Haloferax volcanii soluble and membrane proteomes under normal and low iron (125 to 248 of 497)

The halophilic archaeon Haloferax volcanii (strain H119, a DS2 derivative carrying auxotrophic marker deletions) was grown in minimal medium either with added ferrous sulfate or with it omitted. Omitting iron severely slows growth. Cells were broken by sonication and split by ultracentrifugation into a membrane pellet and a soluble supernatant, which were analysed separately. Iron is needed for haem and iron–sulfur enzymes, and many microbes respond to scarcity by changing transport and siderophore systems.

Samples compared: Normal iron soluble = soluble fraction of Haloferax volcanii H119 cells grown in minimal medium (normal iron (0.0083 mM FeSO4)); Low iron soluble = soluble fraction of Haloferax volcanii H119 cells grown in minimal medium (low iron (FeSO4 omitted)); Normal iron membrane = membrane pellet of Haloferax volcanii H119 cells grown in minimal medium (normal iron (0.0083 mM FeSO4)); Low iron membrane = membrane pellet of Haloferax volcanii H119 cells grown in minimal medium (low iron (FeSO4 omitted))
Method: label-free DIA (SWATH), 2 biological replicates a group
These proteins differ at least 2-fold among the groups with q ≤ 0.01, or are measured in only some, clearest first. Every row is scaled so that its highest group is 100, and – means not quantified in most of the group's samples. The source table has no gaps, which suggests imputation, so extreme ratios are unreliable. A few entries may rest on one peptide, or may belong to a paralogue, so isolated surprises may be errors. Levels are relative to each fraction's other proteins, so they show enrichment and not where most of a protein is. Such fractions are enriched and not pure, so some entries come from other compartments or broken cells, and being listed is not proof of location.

coxB1 cox-type terminal oxidase subunit II: Normal iron soluble = 12, Low iron soluble = 6, Normal iron membrane = 100, Low iron membrane = 87
HVO_1256 DUF58 domain-containing protein: Normal iron soluble = 9, Low iron soluble = 7, Normal iron membrane = 100, Low iron membrane = 71
HVO_2173 DUF1616 family protein: Normal iron soluble = 7, Low iron soluble = 6, Normal iron membrane = 100, Low iron membrane = 80
tsgA11 ABC-type transport system periplasmic substrate-binding protein (probable substrate sugar: Normal iron soluble = 15, Low iron soluble = 7, Normal iron membrane = 100, Low iron membrane = 90
dppA2 ABC-type transport system periplasmic substrate-binding protein (probable substrate dipeptide/oligopeptide: Normal iron soluble = 17, Low iron soluble = 7, Normal iron membrane = 100, Low iron membrane = 54
mscS1 mechanosensitive channel protein MscS: Normal iron soluble = 16, Low iron soluble = 8, Normal iron membrane = 100, Low iron membrane = 94
ssuB ABC-type transport system ATP-binding protein (probable substrate nitrate/sulfonate/bicarbonate: Normal iron soluble = 6, Low iron soluble = 11, Normal iron membrane = 87, Low iron membrane = 100
sppA1 signal peptide peptidase SppA: Normal iron soluble = 12, Low iron soluble = 6, Normal iron membrane = 100, Low iron membrane = 59
HVO_1258 Uncharacterized protein: Normal iron soluble = 7, Low iron soluble = 8, Normal iron membrane = 100, Low iron membrane = 80
kef1 Kef-type transport system: Normal iron soluble = 12, Low iron soluble = 9, Normal iron membrane = 93, Low iron membrane = 100
HVO_A0242 Uncharacterized protein: Normal iron soluble = 5, Low iron soluble = 4, Normal iron membrane = 100, Low iron membrane = 42
HVO_1103 DUF7847 domain-containing protein: Normal iron soluble = 15, Low iron soluble = 8, Normal iron membrane = 100, Low iron membrane = 84
HVO_2180 ABC-type transport system permease protein: Normal iron soluble = 10, Low iron soluble = 6, Normal iron membrane = 96, Low iron membrane = 100
secF Protein-export membrane protein SecF: Normal iron soluble = 12, Low iron soluble = 8, Normal iron membrane = 97, Low iron membrane = 100
HVO_0192 DUF7979 domain-containing protein: Normal iron soluble = 8, Low iron soluble = 4, Normal iron membrane = 100, Low iron membrane = 88
HVO_1307 Uncharacterized protein: Normal iron soluble = 17, Low iron soluble = 7, Normal iron membrane = 100, Low iron membrane = 43
dppD1 ABC-type transport system ATP-binding protein (probable substrate dipeptide/oligopeptide: Normal iron soluble = 8, Low iron soluble = 11, Normal iron membrane = 54, Low iron membrane = 100
HVO_2169 DUF7982 domain-containing protein: Normal iron soluble = 8, Low iron soluble = 7, Normal iron membrane = 85, Low iron membrane = 100
HVO_1552 ArsR family transcription regulator: Normal iron soluble = 8, Low iron soluble = 10, Normal iron membrane = 71, Low iron membrane = 100
rpl16 50S ribosomal protein L16: Normal iron soluble = 25, Low iron soluble = 9, Normal iron membrane = 100, Low iron membrane = 52
ferA4 ferredoxin (2Fe-2S: Normal iron soluble = 15, Low iron soluble = 8, Normal iron membrane = 100, Low iron membrane = 78
HVO_B0135 DUF7847 domain-containing protein: Normal iron soluble = 14, Low iron soluble = 8, Normal iron membrane = 100, Low iron membrane = 81
HVO_0568 TrmB family transcription regulator: Normal iron soluble = 100, Low iron soluble = 27, Normal iron membrane = 7, Low iron membrane = 6
HVO_0624 Zinc ribbon domain-containing protein: Normal iron soluble = 10, Low iron soluble = 8, Normal iron membrane = 90, Low iron membrane = 100
nhaC3 probable NhaC-type sodium/proton antiporter: Normal iron soluble = 12, Low iron soluble = 7, Normal iron membrane = 100, Low iron membrane = 74
sec11b signal peptidase I: Normal iron soluble = 17, Low iron soluble = 5, Normal iron membrane = 100, Low iron membrane = 70
livM3 ABC-type transport system permease protein (probable substrate branched-chain amino acids: Normal iron soluble = 10, Low iron soluble = 7, Normal iron membrane = 100, Low iron membrane = 73
dppA7 ABC-type transport system periplasmic substrate-binding protein (probable substrate dipeptide/oligopeptide: Normal iron soluble = 9, Low iron soluble = 8, Normal iron membrane = 87, Low iron membrane = 100
dppDF7 ABC-type transport system ATP-binding protein (probable substrate dipeptide/oligopeptide: Normal iron soluble = 13, Low iron soluble = 8, Normal iron membrane = 97, Low iron membrane = 100
agl10 Low-salt glycan biosynthesis hexosyltransferase Agl10: Normal iron soluble = 19, Low iron soluble = 7, Normal iron membrane = 100, Low iron membrane = 51
HVO_2618 TrkA-C domain protein: Normal iron soluble = 7, Low iron soluble = 6, Normal iron membrane = 100, Low iron membrane = 92
HVO_B0354 Pentapeptide repeat domain protein: Normal iron soluble = 9, Low iron soluble = 8, Normal iron membrane = 100, Low iron membrane = 61
HVO_0834 DUF35 family protein: Normal iron soluble = 9, Low iron soluble = 100, Normal iron membrane = 4, Low iron membrane = 14
btuF ABC-type transport system periplasmic substrate-binding protein (probable substrate cobalamin: Normal iron soluble = 11, Low iron soluble = 9, Normal iron membrane = 95, Low iron membrane = 100
HVO_2431 ABC-type transport system permease protein (probable substrate glutamine/glutamate/polar amino acids): Normal iron soluble = 13, Low iron soluble = 8, Normal iron membrane = 100, Low iron membrane = 67
HVO_1870 M50 family metalloprotease: Normal iron soluble = 10, Low iron soluble = 10, Normal iron membrane = 100, Low iron membrane = 96
HVO_2432 ABC-type transport system periplasmic substrate-binding protein (probable substrate glutamine/glutamate/polar amino acids): Normal iron soluble = 7, Low iron soluble = 12, Normal iron membrane = 84, Low iron membrane = 100
tsgA8 ABC-type transport system periplasmic substrate-binding protein (probable substrate sugar: Normal iron soluble = 11, Low iron soluble = 8, Normal iron membrane = 100, Low iron membrane = 39
HVO_1007 homolog to quinoprotein glucose dehydrogenase: Normal iron soluble = 6, Low iron soluble = 8, Normal iron membrane = 38, Low iron membrane = 100
HVO_0838 DUF7313 domain-containing protein: Normal iron soluble = 11, Low iron soluble = 9, Normal iron membrane = 100, Low iron membrane = 78
sdhB succinate dehydrogenase subunit B: Normal iron soluble = 9, Low iron soluble = 8, Normal iron membrane = 71, Low iron membrane = 100
HVO_1260 von Willebrand factor type A domain protein: Normal iron soluble = 9, Low iron soluble = 8, Normal iron membrane = 100, Low iron membrane = 47
HVO_0648 DUF2070 family protein: Normal iron soluble = 15, Low iron soluble = 8, Normal iron membrane = 100, Low iron membrane = 86
csg Cell surface glycoprotein: Normal iron soluble = 10, Low iron soluble = 9, Normal iron membrane = 100, Low iron membrane = 78
znuC1 ABC-type transport system ATP-binding protein (probable substrate zinc: Normal iron soluble = 12, Low iron soluble = 8, Normal iron membrane = 99, Low iron membrane = 100
HVO_2538 alpha/beta hydrolase fold protein: Normal iron soluble = 13, Low iron soluble = 10, Normal iron membrane = 100, Low iron membrane = 94
HVO_1479 TIGR03663 family protein: Normal iron soluble = 8, Low iron soluble = 5, Normal iron membrane = 100, Low iron membrane = 72
HVO_1477 eDNA utilization nuclease: Normal iron soluble = 9, Low iron soluble = 6, Normal iron membrane = 95, Low iron membrane = 100
livJ3 ABC-type transport system periplasmic substrate-binding protein (probable substrate branched-chain amino acids: Normal iron soluble = 11, Low iron soluble = 7, Normal iron membrane = 100, Low iron membrane = 90
HVO_0756 DHH/RecJ family phosphoesterase: Normal iron soluble = 10, Low iron soluble = 7, Normal iron membrane = 100, Low iron membrane = 62
tsgD3 ABC-type transport system ATP-binding protein (probable substrate sugar: Normal iron soluble = 8, Low iron soluble = 10, Normal iron membrane = 49, Low iron membrane = 100
HVO_0338 cro/C1 family transcription regulator: Normal iron soluble = 8, Low iron soluble = 11, Normal iron membrane = 100, Low iron membrane = 74
HVO_3001 ABC-type transport system permease protein: Normal iron soluble = 11, Low iron soluble = 8, Normal iron membrane = 100, Low iron membrane = 98
ssuA ABC-type transport system periplasmic substrate-binding protein (probable substrate nitrate/sulfonate/bicarbonate: Normal iron soluble = 8, Low iron soluble = 9, Normal iron membrane = 46, Low iron membrane = 100
tfb2 Transcription initiation factor IIB 2: Normal iron soluble = 42, Low iron soluble = 17, Normal iron membrane = 100, Low iron membrane = 7
pilA1 pilin PilA: Normal iron soluble = 4, Low iron soluble = 10, Normal iron membrane = 100, Low iron membrane = 37
ssuC ABC-type transport system permease protein (probable substrate nitrate/sulfonate/bicarbonate: Normal iron soluble = 10, Low iron soluble = 8, Normal iron membrane = 71, Low iron membrane = 100
HVO_2882 DUF4013 family protein: Normal iron soluble = 8, Low iron soluble = 13, Normal iron membrane = 55, Low iron membrane = 100
HVO_0843 Uncharacterized protein: Normal iron soluble = 9, Low iron soluble = 6, Normal iron membrane = 100, Low iron membrane = 67
htpX2 HtpX-like protease: Normal iron soluble = 12, Low iron soluble = 9, Normal iron membrane = 74, Low iron membrane = 100
HVO_2094 ABC-type transport system periplasmic substrate-binding protein: Normal iron soluble = 4, Low iron soluble = 10, Normal iron membrane = 21, Low iron membrane = 100
HVO_B0132 PQQ repeat protein: Normal iron soluble = 9, Low iron soluble = 9, Normal iron membrane = 59, Low iron membrane = 100
nuoB NADH dehydrogenase-like complex subunit B: Normal iron soluble = 17, Low iron soluble = 9, Normal iron membrane = 100, Low iron membrane = 89
dppA11 ABC-type transport system periplasmic substrate-binding protein (probable substrate dipeptide/oligopeptide: Normal iron soluble = 26, Low iron soluble = 9, Normal iron membrane = 18, Low iron membrane = 100
cpx P-type transport ATPase (probable substrate copper/metal cation: Normal iron soluble = 9, Low iron soluble = 10, Normal iron membrane = 100, Low iron membrane = 89
HVO_0908 Cox cluster protein: Normal iron soluble = 9, Low iron soluble = 5, Normal iron membrane = 100, Low iron membrane = 70
HVO_1920 DASS family transport protein: Normal iron soluble = 11, Low iron soluble = 7, Normal iron membrane = 100, Low iron membrane = 57
dppD4 ABC-type transport system ATP-binding protein (probable substrate dipeptide/oligopeptide: Normal iron soluble = 17, Low iron soluble = 4, Normal iron membrane = 100, Low iron membrane = 25
HVO_A0085 Nucleoside transporter/FeoB GTPase Gate domain-containing protein: Normal iron soluble = 8, Low iron soluble = 5, Normal iron membrane = 100, Low iron membrane = 19
HVO_2533 PGF-CTERM sorting domain-containing protein: Normal iron soluble = 16, Low iron soluble = 11, Normal iron membrane = 94, Low iron membrane = 100
HVO_B0273 sensor box histidine kinase: Normal iron soluble = 9, Low iron soluble = 10, Normal iron membrane = 100, Low iron membrane = 95
HVO_2006 probable secreted glycoprotein: Normal iron soluble = 9, Low iron soluble = 8, Normal iron membrane = 14, Low iron membrane = 100
livF3 ABC-type transport system ATP-binding protein (probable substrate branched-chain amino acids: Normal iron soluble = 10, Low iron soluble = 8, Normal iron membrane = 100, Low iron membrane = 74
HVO_2302 UbiB family protein: Normal iron soluble = 17, Low iron soluble = 11, Normal iron membrane = 100, Low iron membrane = 98
HVO_0057 Uncharacterized protein: Normal iron soluble = 8, Low iron soluble = 10, Normal iron membrane = 75, Low iron membrane = 100
guaB2 inosine-5'-monophosphate dehydrogenase: Normal iron soluble = 100, Low iron soluble = 8, Normal iron membrane = 6, Low iron membrane = 5
sdhD succinate dehydrogenase subunit D: Normal iron soluble = 14, Low iron soluble = 5, Normal iron membrane = 100, Low iron membrane = 89
HVO_A0320 DUF7847 domain-containing protein: Normal iron soluble = 4, Low iron soluble = 4, Normal iron membrane = 23, Low iron membrane = 100
HVO_A0160 sensor box histidine kinase: Normal iron soluble = 8, Low iron soluble = 11, Normal iron membrane = 74, Low iron membrane = 100
HVO_0954 DUF304 domain protein: Normal iron soluble = 11, Low iron soluble = 8, Normal iron membrane = 84, Low iron membrane = 100
HVO_2080 CARDB domain-containing protein: Normal iron soluble = 15, Low iron soluble = 10, Normal iron membrane = 100, Low iron membrane = 72
HVO_0683 Uncharacterized protein: Normal iron soluble = 12, Low iron soluble = 9, Normal iron membrane = 100, Low iron membrane = 74
nosL1 NosL family protein: Normal iron soluble = 6, Low iron soluble = 9, Normal iron membrane = 12, Low iron membrane = 100
HVO_0725 probable oxidoreductase (short-chain dehydrogenase family): Normal iron soluble = 15, Low iron soluble = 11, Normal iron membrane = 74, Low iron membrane = 100
znuA2 ABC-type transport system periplasmic substrate-binding protein (probable substrate zinc: Normal iron soluble = 6, Low iron soluble = 9, Normal iron membrane = 54, Low iron membrane = 100
secD Protein-export membrane protein SecD: Normal iron soluble = 22, Low iron soluble = 11, Normal iron membrane = 91, Low iron membrane = 100
znuB1 ABC-type transport system permease protein (probable substrate zinc: Normal iron soluble = 17, Low iron soluble = 9, Normal iron membrane = 100, Low iron membrane = 99
livJ5 ABC-type transport system periplasmic substrate-binding protein (probable substrate branched-chain amino acids: Normal iron soluble = 15, Low iron soluble = 9, Normal iron membrane = 100, Low iron membrane = 81
HVO_B0138 PQQ repeat protein: Normal iron soluble = 9, Low iron soluble = 7, Normal iron membrane = 85, Low iron membrane = 100
HVO_2002 ArsR family transcription regulator: Normal iron soluble = 9, Low iron soluble = 8, Normal iron membrane = 66, Low iron membrane = 100
tsgA9 ABC-type transport system periplasmic substrate-binding protein (probable substrate sugar: Normal iron soluble = 8, Low iron soluble = 11, Normal iron membrane = 100, Low iron membrane = 61
tsgC3 ABC-type transport system permease protein (probable substrate sugar: Normal iron soluble = 10, Low iron soluble = 10, Normal iron membrane = 48, Low iron membrane = 100
mscS3 mechanosensitive channel protein MscS: Normal iron soluble = 11, Low iron soluble = 10, Normal iron membrane = 100, Low iron membrane = 68
pibD prepilin/prearchaellin peptidase: Normal iron soluble = 8, Low iron soluble = 9, Normal iron membrane = 100, Low iron membrane = 90
aglP Hexuronic acid methyltransferase AglP: Normal iron soluble = 20, Low iron soluble = 11, Normal iron membrane = 92, Low iron membrane = 100
gpdA1 Anaerobic glycerol-3-phosphate dehydrogenase subunit A1: Normal iron soluble = 27, Low iron soluble = 10, Normal iron membrane = 100, Low iron membrane = 46
HVO_0215 iron-sulfur protein (4Fe-4S): Normal iron soluble = 8, Low iron soluble = 13, Normal iron membrane = 94, Low iron membrane = 100
HVO_2069 RND superfamily permease: Normal iron soluble = 23, Low iron soluble = 7, Normal iron membrane = 100, Low iron membrane = 63
HVO_0820 Gdt1 family protein: Normal iron soluble = 11, Low iron soluble = 11, Normal iron membrane = 77, Low iron membrane = 100
HVO_0232 Uncharacterized protein: Normal iron soluble = 11, Low iron soluble = 7, Normal iron membrane = 100, Low iron membrane = 51
nuoI NADH dehydrogenase-like complex subunit I: Normal iron soluble = 20, Low iron soluble = 10, Normal iron membrane = 94, Low iron membrane = 100
HVO_0162 peptidase M48 family protein: Normal iron soluble = 12, Low iron soluble = 7, Normal iron membrane = 100, Low iron membrane = 83
HVO_2172 Protein-glutamine gamma-glutamyltransferase-like C-terminal domain-containing protein: Normal iron soluble = 13, Low iron soluble = 10, Normal iron membrane = 83, Low iron membrane = 100
dppC4 ABC-type transport system permease protein (probable substrate dipeptide/oligopeptide: Normal iron soluble = 11, Low iron soluble = 9, Normal iron membrane = 100, Low iron membrane = 15
HVO_1345 FUN14 family protein: Normal iron soluble = 12, Low iron soluble = 13, Normal iron membrane = 100, Low iron membrane = 100
HVO_B0131 HTH domain protein: Normal iron soluble = 10, Low iron soluble = 8, Normal iron membrane = 50, Low iron membrane = 100
HVO_B0194 LppX domain protein: Normal iron soluble = 21, Low iron soluble = 10, Normal iron membrane = 100, Low iron membrane = 99
HVO_2521 DUF21/CBS domain protein: Normal iron soluble = 12, Low iron soluble = 11, Normal iron membrane = 76, Low iron membrane = 100
tsgA2 ABC-type transport system periplasmic substrate-binding protein (probable substrate sugar: Normal iron soluble = 7, Low iron soluble = 10, Normal iron membrane = 54, Low iron membrane = 100
HVO_1170 glycine-rich protein: Normal iron soluble = 13, Low iron soluble = 10, Normal iron membrane = 76, Low iron membrane = 100
HVO_3002 ABC-type transport system ATP-binding protein: Normal iron soluble = 9, Low iron soluble = 10, Normal iron membrane = 99, Low iron membrane = 100
HVO_2165 ABC-type transport system permease protein: Normal iron soluble = 20, Low iron soluble = 10, Normal iron membrane = 100, Low iron membrane = 80
HVO_0882 DUF373 family protein: Normal iron soluble = 9, Low iron soluble = 6, Normal iron membrane = 100, Low iron membrane = 91
HVO_1869 Uncharacterized protein: Normal iron soluble = 10, Low iron soluble = 8, Normal iron membrane = 54, Low iron membrane = 100
rps14 30S ribosomal protein S14: Normal iron soluble = 11, Low iron soluble = 20, Normal iron membrane = 100, Low iron membrane = 83
HVO_2870 AI-2E family transport protein: Normal iron soluble = 16, Low iron soluble = 9, Normal iron membrane = 100, Low iron membrane = 41
HVO_2163 ABC-type transport system ATP-binding protein: Normal iron soluble = 22, Low iron soluble = 10, Normal iron membrane = 100, Low iron membrane = 68
HVO_2164 ABC-type transport system permease protein: Normal iron soluble = 8, Low iron soluble = 8, Normal iron membrane = 100, Low iron membrane = 76
HVO_1393 DUF7513 domain-containing protein: Normal iron soluble = 8, Low iron soluble = 16, Normal iron membrane = 94, Low iron membrane = 100
HVO_1548 Lipoprotein: Normal iron soluble = 13, Low iron soluble = 10, Normal iron membrane = 69, Low iron membrane = 100
dppC2 ABC-type transport system permease protein (probable substrate dipeptide/oligopeptide: Normal iron soluble = 14, Low iron soluble = 9, Normal iron membrane = 100, Low iron membrane = 37
HVO_0705 GtrA family protein: Normal iron soluble = 18, Low iron soluble = 11, Normal iron membrane = 93, Low iron membrane = 100
agl9 Low-salt glycan biosynthesis hexosyltransferase Agl9: Normal iron soluble = 12, Low iron soluble = 10, Normal iron membrane = 100, Low iron membrane = 50
tsgD11 ABC-type transport system ATP-binding protein (probable substrate sugar: Normal iron soluble = 12, Low iron soluble = 15, Normal iron membrane = 87, Low iron membrane = 100